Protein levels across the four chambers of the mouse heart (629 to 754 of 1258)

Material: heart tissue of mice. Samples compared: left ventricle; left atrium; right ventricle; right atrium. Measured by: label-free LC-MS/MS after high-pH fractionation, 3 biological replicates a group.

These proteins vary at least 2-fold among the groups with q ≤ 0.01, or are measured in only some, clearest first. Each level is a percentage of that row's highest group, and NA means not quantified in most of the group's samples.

Nt5c; left ventricle = 35, left atrium = 89, right ventricle = 34, right atrium = 100
Glrx5; left ventricle = 100, left atrium = 39, right ventricle = 79, right atrium = 37
Akr1b1; left ventricle = 100, left atrium = 45, right ventricle = 84, right atrium = 45
Tubb2a; left ventricle = 100, left atrium = 25, right ventricle = 65, right atrium = 23
Mrps30; left ventricle = 83, left atrium = 43, right ventricle = 100, right atrium = 42
Atp5mf; left ventricle = 93, left atrium = 36, right ventricle = 100, right atrium = 46
D8Ertd738e; left ventricle = 23, left atrium = 56, right ventricle = 100, right atrium = 74
Dmtn; left ventricle = 24, left atrium = 100, right ventricle = 56, right atrium = 71
Cand1; left ventricle = 43, left atrium = 82, right ventricle = 47, right atrium = 100
Cmc1; left ventricle = 62, left atrium = 40, right ventricle = 100, right atrium = 36
Rab3a; left ventricle = 27, left atrium = 93, right ventricle = 36, right atrium = 100
Ssr4; left ventricle = 21, left atrium = 100, right ventricle = 35, right atrium = 83
Suclg2; left ventricle = 86, left atrium = 46, right ventricle = 100, right atrium = 54
Flii; left ventricle = 35, left atrium = 92, right ventricle = 59, right atrium = 100
Gtf2f2; left ventricle = 100, left atrium = 34, right ventricle = 49, right atrium = 26
Ncstn; left ventricle = 32, left atrium = 100, right ventricle = 53, right atrium = 89
Armc10; left ventricle = 36, left atrium = 97, right ventricle = 72, right atrium = 100
Stau2; left ventricle = 100, left atrium = 42, right ventricle = 77, right atrium = 29
Vat1; left ventricle = 49, left atrium = 93, right ventricle = 41, right atrium = 100
Mup20; left ventricle = 27, left atrium = 98, right ventricle = 36, right atrium = 100
Dab2ip; left ventricle = 100, left atrium = 28, right ventricle = 60, right atrium = 27
Ethe1; left ventricle = 100, left atrium = 41, right ventricle = 96, right atrium = 39
Dhrs7; left ventricle = 42, left atrium = 94, right ventricle = 50, right atrium = 100
Lrp1; left ventricle = 44, left atrium = 91, right ventricle = 46, right atrium = 100
Mical3; left ventricle = 52, left atrium = 66, right ventricle = 27, right atrium = 100
Isoc2a; left ventricle = 99, left atrium = 32, right ventricle = 100, right atrium = 40
Dpysl3; left ventricle = 51, left atrium = 82, right ventricle = 42, right atrium = 100
Timm10; left ventricle = 100, left atrium = 35, right ventricle = 67, right atrium = 35
Mrpl23; left ventricle = 85, left atrium = 42, right ventricle = 100, right atrium = 37
Mettl3; left ventricle = 100, left atrium = 22, right ventricle = 32, right atrium = 37
Ndufs7; left ventricle = 68, left atrium = 47, right ventricle = 100, right atrium = 32
Ube2l6; left ventricle = 23, left atrium = 100, right ventricle = 21, right atrium = 63
Ndufv1; left ventricle = 45, left atrium = 36, right ventricle = 100, right atrium = 33
Sh3bgrl; left ventricle = 55, left atrium = 99, right ventricle = 33, right atrium = 100
Nubpl; left ventricle = 100, left atrium = 49, right ventricle = 82, right atrium = 39
Mrpl46; left ventricle = 100, left atrium = 43, right ventricle = 87, right atrium = 37
Clpx; left ventricle = 98, left atrium = 65, right ventricle = 100, right atrium = 43
Hsd17b7; left ventricle = 51, left atrium = 32, right ventricle = 88, right atrium = 100
Letm1; left ventricle = 99, left atrium = 51, right ventricle = 100, right atrium = 48
Tomm5; left ventricle = 35, left atrium = 41, right ventricle = 100, right atrium = 28
Ndufb6; left ventricle = 25, left atrium = 52, right ventricle = 100, right atrium = 45
Fahd2a; left ventricle = 100, left atrium = 47, right ventricle = 88, right atrium = 45
Gorasp2; left ventricle = 45, left atrium = 100, right ventricle = 41, right atrium = 97
Eef1a2; left ventricle = 86, left atrium = 50, right ventricle = 100, right atrium = 45
Dusp23; left ventricle = 76, left atrium = 39, right ventricle = 100, right atrium = 37
Rpl28; left ventricle = 100, left atrium = 42, right ventricle = 70, right atrium = 38
Dpysl2; left ventricle = 48, left atrium = 78, right ventricle = 47, right atrium = 100
Mrpl37; left ventricle = 100, left atrium = 52, right ventricle = 73, right atrium = 37
Got2; left ventricle = 90, left atrium = 45, right ventricle = 100, right atrium = 45
Pacsin2; left ventricle = 99, left atrium = 46, right ventricle = 100, right atrium = 43
Uba5; left ventricle = 36, left atrium = 100, right ventricle = 40, right atrium = 85
Pebp1; left ventricle = 100, left atrium = 39, right ventricle = 72, right atrium = 39
Ssr1; left ventricle = 29, left atrium = 100, right ventricle = 25, right atrium = 64
Nmral1; left ventricle = 32, left atrium = 95, right ventricle = 49, right atrium = 100
Me2; left ventricle = 29, left atrium = 78, right ventricle = 31, right atrium = 100
Serpind1; left ventricle = 33, left atrium = 97, right ventricle = 41, right atrium = 100
Cp; left ventricle = 40, left atrium = 100, right ventricle = 34, right atrium = 100
Ltbp4; left ventricle = 44, left atrium = 85, right ventricle = 37, right atrium = 100
Ndufb7; left ventricle = 43, left atrium = 36, right ventricle = 100, right atrium = 33
Psmd5; left ventricle = 36, left atrium = 75, right ventricle = 64, right atrium = 100
Apoo; left ventricle = 79, left atrium = 42, right ventricle = 100, right atrium = 39
Carnmt1; left ventricle = 86, left atrium = 39, right ventricle = 100, right atrium = 34
Pcyt2; left ventricle = 100, left atrium = 43, right ventricle = 88, right atrium = 35
Ganab; left ventricle = 39, left atrium = 85, right ventricle = 51, right atrium = 100
Dlst; left ventricle = 98, left atrium = 55, right ventricle = 100, right atrium = 47
Pnp; left ventricle = 35, left atrium = 80, right ventricle = 44, right atrium = 100
Ahnak2; left ventricle = 37, left atrium = 100, right ventricle = 39, right atrium = 95
Casp3; left ventricle = 26, left atrium = 52, right ventricle = 25, right atrium = 100
Timm21; left ventricle = 94, left atrium = 44, right ventricle = 100, right atrium = 41
Cpt1a; left ventricle = 36, left atrium = 91, right ventricle = 45, right atrium = 100
Arrb1; left ventricle = 36, left atrium = 73, right ventricle = 50, right atrium = 100
Pm20d1; left ventricle = 63, left atrium = 67, right ventricle = 100, right atrium = 32
Mrpl1; left ventricle = 83, left atrium = 44, right ventricle = 100, right atrium = 47
Map3k5; left ventricle = 88, left atrium = NA, right ventricle = 100, right atrium = 25
Sntb2; left ventricle = 39, left atrium = 96, right ventricle = 48, right atrium = 100
Tmed4; left ventricle = 28, left atrium = 96, right ventricle = 56, right atrium = 100
Copb2; left ventricle = 42, left atrium = 98, right ventricle = 70, right atrium = 100
Lonp1; left ventricle = 100, left atrium = 48, right ventricle = 90, right atrium = 45
Stxbp6; left ventricle = 38, left atrium = 100, right ventricle = 26, right atrium = 93
Ndufaf4; left ventricle = 100, left atrium = 44, right ventricle = 93, right atrium = 40
Utrn; left ventricle = 57, left atrium = 100, right ventricle = 48, right atrium = 92
Ogdh; left ventricle = 96, left atrium = 57, right ventricle = 100, right atrium = 50
Card19; left ventricle = 32, left atrium = 100, right ventricle = 74, right atrium = 93
Immt; left ventricle = 44, left atrium = 41, right ventricle = 100, right atrium = 40
Ndufa4; left ventricle = 79, left atrium = 39, right ventricle = 100, right atrium = 38
Nfs1; left ventricle = 93, left atrium = 43, right ventricle = 100, right atrium = 43
Uqcrq; left ventricle = 75, left atrium = 42, right ventricle = 100, right atrium = 40
Clybl; left ventricle = 100, left atrium = 43, right ventricle = 83, right atrium = 45
Cluh; left ventricle = 71, left atrium = 60, right ventricle = 100, right atrium = 44
Slc25a4; left ventricle = 67, left atrium = 39, right ventricle = 100, right atrium = 42
Clip1; left ventricle = 100, left atrium = 45, right ventricle = 77, right atrium = 48
Mrpl15; left ventricle = 100, left atrium = 45, right ventricle = 85, right atrium = 32
Abca9; left ventricle = 33, left atrium = 63, right ventricle = 34, right atrium = 100
Cox7a2; left ventricle = 29, left atrium = 44, right ventricle = 100, right atrium = 49
Copb1; left ventricle = 43, left atrium = 97, right ventricle = 47, right atrium = 100
Agt; left ventricle = 27, left atrium = 100, right ventricle = 35, right atrium = 91
Dkk3; left ventricle = NA, left atrium = 49, right ventricle = NA, right atrium = 100
Glud1; left ventricle = 94, left atrium = 45, right ventricle = 100, right atrium = 42
Cyp4b1; left ventricle = 48, left atrium = 36, right ventricle = 100, right atrium = 38
Tuba8; left ventricle = 100, left atrium = 51, right ventricle = 84, right atrium = 45
Map1b; left ventricle = 52, left atrium = 62, right ventricle = 41, right atrium = 100
Cd34; left ventricle = 43, left atrium = 100, right ventricle = 47, right atrium = 96
Rps6; left ventricle = 100, left atrium = 51, right ventricle = 91, right atrium = 46
Gpx4; left ventricle = 100, left atrium = 46, right ventricle = 93, right atrium = 39
Kcnq1; left ventricle = 37, left atrium = 89, right ventricle = 99, right atrium = 100
Pccb; left ventricle = 100, left atrium = 48, right ventricle = 99, right atrium = 48
Fh; left ventricle = 100, left atrium = 50, right ventricle = 99, right atrium = 49
Arf5; left ventricle = 27, left atrium = 100, right ventricle = 47, right atrium = 77
Cpped1; left ventricle = 79, left atrium = 40, right ventricle = 100, right atrium = 46
Uqcrc1; left ventricle = 59, left atrium = 41, right ventricle = 100, right atrium = 37
Ndufa5; left ventricle = 69, left atrium = 38, right ventricle = 100, right atrium = 43
Pgam2; left ventricle = 100, left atrium = 53, right ventricle = 81, right atrium = 45
Ndufs1; left ventricle = 56, left atrium = 38, right ventricle = 100, right atrium = 38
Ap2a1; left ventricle = 42, left atrium = 91, right ventricle = 50, right atrium = 100
Eif2b2; left ventricle = 38, left atrium = 100, right ventricle = 91, right atrium = 99
Spcs3; left ventricle = 27, left atrium = 69, right ventricle = 39, right atrium = 100
Rab14; left ventricle = 42, left atrium = 90, right ventricle = 69, right atrium = 100
Iscu; left ventricle = 90, left atrium = 41, right ventricle = 100, right atrium = 40
Pfdn5; left ventricle = 100, left atrium = 43, right ventricle = 78, right atrium = 45
Ttc19; left ventricle = 33, left atrium = 31, right ventricle = 100, right atrium = 36
Sdhaf2; left ventricle = 100, left atrium = 36, right ventricle = 97, right atrium = 45
Ehbp1; left ventricle = 39, left atrium = 100, right ventricle = 38, right atrium = 75
Nqo2; left ventricle = 100, left atrium = 46, right ventricle = 78, right atrium = 48
Ace; left ventricle = 38, left atrium = 100, right ventricle = 36, right atrium = 59
Itgb4; left ventricle = 34, left atrium = 100, right ventricle = 35, right atrium = 71
Commd7; left ventricle = 28, left atrium = 100, right ventricle = 76, right atrium = 79